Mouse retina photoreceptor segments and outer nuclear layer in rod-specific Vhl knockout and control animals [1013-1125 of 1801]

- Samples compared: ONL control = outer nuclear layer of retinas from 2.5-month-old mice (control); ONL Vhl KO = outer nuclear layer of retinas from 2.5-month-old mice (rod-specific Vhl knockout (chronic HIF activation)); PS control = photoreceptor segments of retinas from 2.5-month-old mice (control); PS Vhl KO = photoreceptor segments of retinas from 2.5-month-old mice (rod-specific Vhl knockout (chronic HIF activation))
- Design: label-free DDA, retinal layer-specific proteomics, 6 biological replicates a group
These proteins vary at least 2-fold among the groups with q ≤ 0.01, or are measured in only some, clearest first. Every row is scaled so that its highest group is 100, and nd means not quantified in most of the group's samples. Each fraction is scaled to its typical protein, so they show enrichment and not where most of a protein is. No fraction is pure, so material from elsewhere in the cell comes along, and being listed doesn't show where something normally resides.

- Rho guanine nucleotide exchange factor 2 (Arhgef2) [Q60875]  ONL control = 31, ONL Vhl KO = 19, PS control = 91, PS Vhl KO = 100
- Tripeptidyl-peptidase 1 (Tpp1) [O89023]  ONL control = 97, ONL Vhl KO = 100, PS control = 22, PS Vhl KO = 28
- Threonine--tRNA ligase, mitochondrial (Tars2) [Q3UQ84]  ONL control = 22, ONL Vhl KO = nd, PS control = 100, PS Vhl KO = 87
- Consortin (Cnst) [Q8CBC4]  ONL control = 100, ONL Vhl KO = 100, PS control = 40, PS Vhl KO = 16
- Actin-histidine N-methyltransferase (Setd3) [Q91WC0]  ONL control = 27, ONL Vhl KO = 16, PS control = 100, PS Vhl KO = 88
- ATP-binding cassette sub-family B member 10, mitochondrial (Abcb10) [Q9JI39]  ONL control = 24, ONL Vhl KO = 22, PS control = 100, PS Vhl KO = 71
- Insulin-like growth factor 1 receptor (Igf1r) [Q60751]  ONL control = 78, ONL Vhl KO = 100, PS control = 21, PS Vhl KO = 30
- eIF5-mimic protein 2 (Bzw1) [Q9CQC6]  ONL control = 22, ONL Vhl KO = 38, PS control = 90, PS Vhl KO = 100
- Polyglutamine-binding protein 1 (Pqbp1) [Q91VJ5]  ONL control = 100, ONL Vhl KO = 62, PS control = 15, PS Vhl KO = 26
- Sorbitol dehydrogenase (Sord) [Q64442]  ONL control = 100, ONL Vhl KO = 81, PS control = 32, PS Vhl KO = 22
- ELMO domain-containing protein 2 (Elmod2) [Q8BGF6]  ONL control = 33, ONL Vhl KO = 32, PS control = 100, PS Vhl KO = 96
- Intraflagellar transport protein 57 homolog (Ift57) [Q8BXG3]  ONL control = 14, ONL Vhl KO = nd, PS control = 84, PS Vhl KO = 100
- CD44 antigen (Cd44) [P15379]  ONL control = 86, ONL Vhl KO = 100, PS control = 33, PS Vhl KO = 26
- Alpha-crystallin A chain (Cryaa) [P24622]  ONL control = 14, ONL Vhl KO = 11, PS control = 100, PS Vhl KO = 67
- Reticulon-4 receptor-like 2 (Rtn4rl2) [Q7M6Z0]  ONL control = 56, ONL Vhl KO = 9, PS control = 70, PS Vhl KO = 100
- Vitronectin (Vtn) [P29788]  ONL control = 17, ONL Vhl KO = 25, PS control = 38, PS Vhl KO = 100
- ATP synthase mitochondrial F1 complex assembly factor 1 (Atpaf1) [Q811I0]  ONL control = 40, ONL Vhl KO = 18, PS control = 100, PS Vhl KO = 72
- Exosome complex component CSL4 (Exosc1) [Q9DAA6]  ONL control = 100, ONL Vhl KO = 79, PS control = 15, PS Vhl KO = nd
- Sorting nexin-5 (Snx5) [Q9D8U8]  ONL control = 94, ONL Vhl KO = 100, PS control = 17, PS Vhl KO = nd
- Phenylalanine--tRNA ligase beta subunit (Farsb) [Q9WUA2]  ONL control = 45, ONL Vhl KO = 33, PS control = 100, PS Vhl KO = 93
- Vacuolar protein sorting-associated protein 37A (Vps37a) [Q8CHS8]  ONL control = 24, ONL Vhl KO = 27, PS control = 100, PS Vhl KO = 95
- Ubiquitin-ribosomal protein eS31 fusion protein (Rps27a) [P62983]  ONL control = 81, ONL Vhl KO = 100, PS control = 35, PS Vhl KO = 38
- MRG/MORF4L-binding protein (Mrgbp) [Q9DAT2]  ONL control = 71, ONL Vhl KO = 100, PS control = 22, PS Vhl KO = 22
- Thioredoxin, mitochondrial (Txn2) [P97493]  ONL control = 23, ONL Vhl KO = 17, PS control = 100, PS Vhl KO = 62
- Polyribonucleotide nucleotidyltransferase 1, mitochondrial (Pnpt1) [Q8K1R3]  ONL control = 17, ONL Vhl KO = nd, PS control = 89, PS Vhl KO = 100
- NADH dehydrogenase [ubiquinone] 1 beta subcomplex subunit 7 (Ndufb7) [Q9CR61]  ONL control = 18, ONL Vhl KO = 27, PS control = 100, PS Vhl KO = 54
- Ras GTPase-activating protein-binding protein 1 (G3bp1) [P97855]  ONL control = 40, ONL Vhl KO = 28, PS control = 100, PS Vhl KO = 89
- Parathymosin (Ptms) [Q9D0J8]  ONL control = 83, ONL Vhl KO = 100, PS control = 25, PS Vhl KO = 34
- RNA polymerase II subunit A C-terminal domain phosphatase SSU72 (Ssu72) [Q9CY97]  ONL control = 100, ONL Vhl KO = 60, PS control = 18, PS Vhl KO = 21
- Transcription elongation regulator 1 (Tcerg1) [Q8CGF7]  ONL control = 100, ONL Vhl KO = 100, PS control = 32, PS Vhl KO = 34
- Developmentally-regulated GTP-binding protein 1 (Drg1) [P32233]  ONL control = 45, ONL Vhl KO = 30, PS control = 100, PS Vhl KO = 99
- ATP-dependent RNA helicase DHX29 (Dhx29) [Q6PGC1]  ONL control = 26, ONL Vhl KO = 27, PS control = 100, PS Vhl KO = 82
- Peptidyl-prolyl cis-trans isomerase NIMA-interacting 4 (Pin4) [Q9CWW6]  ONL control = 71, ONL Vhl KO = 100, PS control = 27, PS Vhl KO = 31
- Exosome complex exonuclease RRP42 (Exosc7) [Q9D0M0]  ONL control = 100, ONL Vhl KO = 95, PS control = 5, PS Vhl KO = 58
- Peroxiredoxin-5, mitochondrial (Prdx5) [P99029]  ONL control = 20, ONL Vhl KO = 28, PS control = 100, PS Vhl KO = 77
- Ectonucleotide pyrophosphatase/phosphodiesterase family member 5 (Enpp5) [Q9EQG7]  ONL control = 100, ONL Vhl KO = 92, PS control = 22, PS Vhl KO = 44
- Exosome complex component RRP4 (Exosc2) [Q8VBV3]  ONL control = 83, ONL Vhl KO = 100, PS control = 18, PS Vhl KO = 32
- Cytoplasmic dynein 1 heavy chain 1 (Dync1h1) [Q9JHU4]  ONL control = 41, ONL Vhl KO = 46, PS control = 100, PS Vhl KO = 98
- Stalled ribosome sensor GCN1 (Gcn1) [E9PVA8]  ONL control = 29, ONL Vhl KO = 32, PS control = 92, PS Vhl KO = 100
- WW domain-binding protein 4 (Wbp4) [Q61048]  ONL control = 71, ONL Vhl KO = 100, PS control = 14, PS Vhl KO = 26
- Nephrocystin-4 (Nphp4) [P59240]  ONL control = 37, ONL Vhl KO = 40, PS control = 100, PS Vhl KO = 95
- Synaptophysin (Syp) [Q62277]  ONL control = 90, ONL Vhl KO = 100, PS control = 33, PS Vhl KO = 37
- Nuclear receptor ROR-beta (Rorb) [Q8R1B8]  ONL control = 100, ONL Vhl KO = 70, PS control = 29, PS Vhl KO = 26
- U5 small nuclear ribonucleoprotein TSSC4 (Tssc4) [Q9JHE7]  ONL control = 100, ONL Vhl KO = 85, PS control = 20, PS Vhl KO = 20
- Sulfite oxidase, mitochondrial (Suox) [Q8R086]  ONL control = 33, ONL Vhl KO = 22, PS control = 100, PS Vhl KO = 80
- Ferrochelatase, mitochondrial (Fech) [P22315]  ONL control = 20, ONL Vhl KO = 21, PS control = 100, PS Vhl KO = 96
- Nascent polypeptide-associated complex subunit alpha, muscle-specific form (Naca) [P70670]  ONL control = 37, ONL Vhl KO = 33, PS control = 87, PS Vhl KO = 100
- DnaJ homolog subfamily C member 24 (Dnajc24) [Q91ZF0]  ONL control = 22, ONL Vhl KO = nd, PS control = 81, PS Vhl KO = 100
- Dual specificity protein phosphatase 3 (Dusp3) [Q9D7X3]  ONL control = 85, ONL Vhl KO = 100, PS control = 21, PS Vhl KO = 19
- Transthyretin (Ttr) [P07309]  ONL control = 27, ONL Vhl KO = 26, PS control = 95, PS Vhl KO = 100
- Acetyl-CoA carboxylase 1 (Acaca) [Q5SWU9]  ONL control = 38, ONL Vhl KO = 34, PS control = 92, PS Vhl KO = 100
- Adipocyte plasma membrane-associated protein (Apmap) [Q9D7N9]  ONL control = 99, ONL Vhl KO = 100, PS control = 32, PS Vhl KO = 40
- Serine/threonine-protein kinase mTOR (Mtor) [Q9JLN9]  ONL control = 30, ONL Vhl KO = 23, PS control = 77, PS Vhl KO = 100
- Kynurenine--oxoglutarate transaminase 3 (Kyat3) [Q71RI9]  ONL control = 31, ONL Vhl KO = 30, PS control = 100, PS Vhl KO = 86
- Paired amphipathic helix protein Sin3a (Sin3a) [Q60520]  ONL control = 100, ONL Vhl KO = 92, PS control = 24, PS Vhl KO = 41
- Plexin-B2 (Plxnb2) [B2RXS4]  ONL control = 95, ONL Vhl KO = 100, PS control = 33, PS Vhl KO = 35
- Eukaryotic translation initiation factor 3 subunit F (Eif3f) [Q9DCH4]  ONL control = 29, ONL Vhl KO = 36, PS control = 100, PS Vhl KO = 95
- MAGUK p55 subfamily member 4 (Mpp4) [Q6P7F1]  ONL control = 100, ONL Vhl KO = 91, PS control = 35, PS Vhl KO = 29
- Peptidyl-prolyl cis-trans isomerase H (Ppih) [Q9D868]  ONL control = 100, ONL Vhl KO = 89, PS control = 34, PS Vhl KO = 34
- Filamin-B (Flnb) [Q80X90]  ONL control = 84, ONL Vhl KO = 100, PS control = 14, PS Vhl KO = 20
- Translation initiation factor eIF2B subunit beta (Eif2b2) [Q99LD9]  ONL control = 44, ONL Vhl KO = 31, PS control = 100, PS Vhl KO = 91
- Signal-induced proliferation-associated 1-like protein 3 (Sipa1l3) [G3X9J0]  ONL control = 100, ONL Vhl KO = 65, PS control = 14, PS Vhl KO = 15
- Cadherin-4 (Cdh4) [P39038]  ONL control = 100, ONL Vhl KO = 100, PS control = 19, PS Vhl KO = 27
- RNA-splicing ligase RtcB homolog (Rtcb) [Q99LF4]  ONL control = 100, ONL Vhl KO = 92, PS control = 40, PS Vhl KO = 41
- X-linked retinitis pigmentosa GTPase regulator-interacting protein 1 (Rpgrip1) [Q9EPQ2]  ONL control = 30, ONL Vhl KO = 35, PS control = 100, PS Vhl KO = 92
- Ras-related GTP-binding protein A (Rraga) [Q80X95]  ONL control = 81, ONL Vhl KO = 100, PS control = 64, PS Vhl KO = 25
- Craniofacial development protein 1 (Cfdp1) [O88271]  ONL control = 100, ONL Vhl KO = 99, PS control = 26, PS Vhl KO = 32
- SUMO-activating enzyme subunit 1 (Sae1) [Q9R1T2]  ONL control = 100, ONL Vhl KO = 100, PS control = 31, PS Vhl KO = 35
- Desmoplakin (Dsp) [E9Q557]  ONL control = 28, ONL Vhl KO = 17, PS control = 64, PS Vhl KO = 100
- Integrin alpha-V (Itgav) [P43406]  ONL control = 27, ONL Vhl KO = 22, PS control = 73, PS Vhl KO = 100
- Ubiquitin carboxyl-terminal hydrolase 9X (Usp9x) [P70398]  ONL control = 41, ONL Vhl KO = 38, PS control = 87, PS Vhl KO = 100
- U2 snRNP-associated SURP motif-containing protein (U2surp) [Q6NV83]  ONL control = 90, ONL Vhl KO = 100, PS control = 35, PS Vhl KO = 36
- Sigma non-opioid intracellular receptor 1 (Sigmar1) [O55242]  ONL control = 100, ONL Vhl KO = 99, PS control = 19, PS Vhl KO = 32
- ATPase WRNIP1 (Wrnip1) [Q91XU0]  ONL control = 90, ONL Vhl KO = 100, PS control = 37, PS Vhl KO = 37
- RNA polymerase-associated protein RTF1 homolog (Rtf1) [A2AQ19]  ONL control = 100, ONL Vhl KO = 98, PS control = 36, PS Vhl KO = 43
- Elongation factor 1-delta (Eef1d) [P57776]  ONL control = 41, ONL Vhl KO = 39, PS control = 96, PS Vhl KO = 100
- NFU1 iron-sulfur cluster scaffold homolog, mitochondrial (Nfu1) [Q9QZ23]  ONL control = 25, ONL Vhl KO = 38, PS control = 89, PS Vhl KO = 100
- Pre-mRNA 3'-end-processing factor FIP1 (Fip1l1) [Q9D824]  ONL control = 96, ONL Vhl KO = 100, PS control = nd, PS Vhl KO = 23
- Prothymosin alpha (Ptma) [P26350]  ONL control = 93, ONL Vhl KO = 100, PS control = 30, PS Vhl KO = 34
- Proteasome subunit alpha type-5 (Psma5) [Q9Z2U1]  ONL control = 40, ONL Vhl KO = 45, PS control = 100, PS Vhl KO = 95
- Ribosome biogenesis protein NOP53 (Nop53) [Q8BK35]  ONL control = 100, ONL Vhl KO = 85, PS control = nd, PS Vhl KO = 19
- SUMO-conjugating enzyme UBC9 (Ube2i) [P63280]  ONL control = 36, ONL Vhl KO = 100, PS control = 14, PS Vhl KO = 10
- Large neutral amino acids transporter small subunit 1 (Slc7a5) [Q9Z127]  ONL control = 97, ONL Vhl KO = 100, PS control = 26, PS Vhl KO = 36
- RNA-binding protein 7 (Rbm7) [Q9CQT2]  ONL control = 77, ONL Vhl KO = 100, PS control = 28, PS Vhl KO = 21
- Calpain-2 catalytic subunit (Capn2) [O08529]  ONL control = 85, ONL Vhl KO = 100, PS control = 25, PS Vhl KO = 21
- Ceruloplasmin (Cp) [Q61147]  ONL control = 96, ONL Vhl KO = 100, PS control = 37, PS Vhl KO = 40
- Dehydrogenase/reductase SDR family member 7 (Dhrs7) [Q9CXR1]  ONL control = 100, ONL Vhl KO = 85, PS control = 45, PS Vhl KO = 33
- Calmodulin regulator protein PCP4 (Pcp4) [P63054]  ONL control = 12, ONL Vhl KO = 100, PS control = 6, PS Vhl KO = 5
- L-2-hydroxyglutarate dehydrogenase, mitochondrial (L2hgdh) [Q91YP0]  ONL control = 100, ONL Vhl KO = 61, PS control = 37, PS Vhl KO = 27
- Integrin beta-8 (Itgb8) [Q0VBD0]  ONL control = nd, ONL Vhl KO = 11, PS control = 20, PS Vhl KO = 100
- Neutral cholesterol ester hydrolase 1 (Nceh1) [Q8BLF1]  ONL control = 100, ONL Vhl KO = 88, PS control = 45, PS Vhl KO = 36
- Density-regulated protein (Denr) [Q9CQJ6]  ONL control = 17, ONL Vhl KO = 19, PS control = 29, PS Vhl KO = 100
- Lysophosphatidylserine lipase ABHD12 (Abhd12) [Q99LR1]  ONL control = 100, ONL Vhl KO = 73, PS control = 42, PS Vhl KO = 22
- Cotranscriptional regulator ARB2A (Arb2a) [Q3TNH5]  ONL control = 41, ONL Vhl KO = 32, PS control = 100, PS Vhl KO = 95
- Kinesin-like protein KIF2A (Kif2a) [P28740]  ONL control = 97, ONL Vhl KO = 100, PS control = 38, PS Vhl KO = 38
- 2',3'-cyclic-nucleotide 3'-phosphodiesterase (Cnp) [P16330]  ONL control = 89, ONL Vhl KO = 100, PS control = 17, PS Vhl KO = 19
- Poly(rC)-binding protein 4 (Pcbp4) [P57724]  ONL control = 85, ONL Vhl KO = 100, PS control = 29, PS Vhl KO = 36
- Zinc finger CCCH domain-containing protein 18 (Zc3h18) [Q0P678]  ONL control = 80, ONL Vhl KO = 100, PS control = 15, PS Vhl KO = 18
- Glycylpeptide N-tetradecanoyltransferase 1 (Nmt1) [O70310]  ONL control = 36, ONL Vhl KO = 37, PS control = 100, PS Vhl KO = 99
- Ubiquitin-conjugating enzyme E2 J1 (Ube2j1) [Q9JJZ4]  ONL control = 92, ONL Vhl KO = 100, PS control = 26, PS Vhl KO = 45
- Reticulocalbin-2 (Rcn2) [Q8BP92]  ONL control = 93, ONL Vhl KO = 100, PS control = 36, PS Vhl KO = 19
- Sorcin (Sri) [Q6P069]  ONL control = 90, ONL Vhl KO = 100, PS control = 24, PS Vhl KO = 31
- ADP-ribosylation factor-like protein 3 (Arl3) [Q9WUL7]  ONL control = 31, ONL Vhl KO = 34, PS control = 100, PS Vhl KO = 80
- ADP-ribose pyrophosphatase, mitochondrial (Nudt9) [Q8BVU5]  ONL control = 30, ONL Vhl KO = 33, PS control = 100, PS Vhl KO = 96
- Maleylacetoacetate isomerase (Gstz1) [Q9WVL0]  ONL control = 16, ONL Vhl KO = 17, PS control = 100, PS Vhl KO = 52
- Leucine-rich repeat, immunoglobulin-like domain and transmembrane domain-containing protein 2 (Lrit2) [Q6PFC5]  ONL control = 34, ONL Vhl KO = 23, PS control = 100, PS Vhl KO = 96
- Flotillin-1 (Flot1) [O08917]  ONL control = 100, ONL Vhl KO = 96, PS control = 15, PS Vhl KO = nd
- H/ACA ribonucleoprotein complex subunit 1 (Gar1) [Q9CY66]  ONL control = 47, ONL Vhl KO = 100, PS control = 12, PS Vhl KO = 17
- Glutamate dehydrogenase 1, mitochondrial (Glud1) [P26443]  ONL control = 46, ONL Vhl KO = 37, PS control = 100, PS Vhl KO = 91
- NADH dehydrogenase [ubiquinone] 1 alpha subcomplex subunit 5 (Ndufa5) [Q9CPP6]  ONL control = 18, ONL Vhl KO = 17, PS control = 100, PS Vhl KO = 61
- Small ribosomal subunit protein eS21 (Rps21) [Q9CQR2]  ONL control = 33, ONL Vhl KO = 41, PS control = 89, PS Vhl KO = 100
- Aquaporin-1 (Aqp1) [Q02013]  ONL control = 33, ONL Vhl KO = 36, PS control = 83, PS Vhl KO = 100
- Alpha-actinin-4 (Actn4) [P57780]  ONL control = 85, ONL Vhl KO = 100, PS control = 40, PS Vhl KO = 43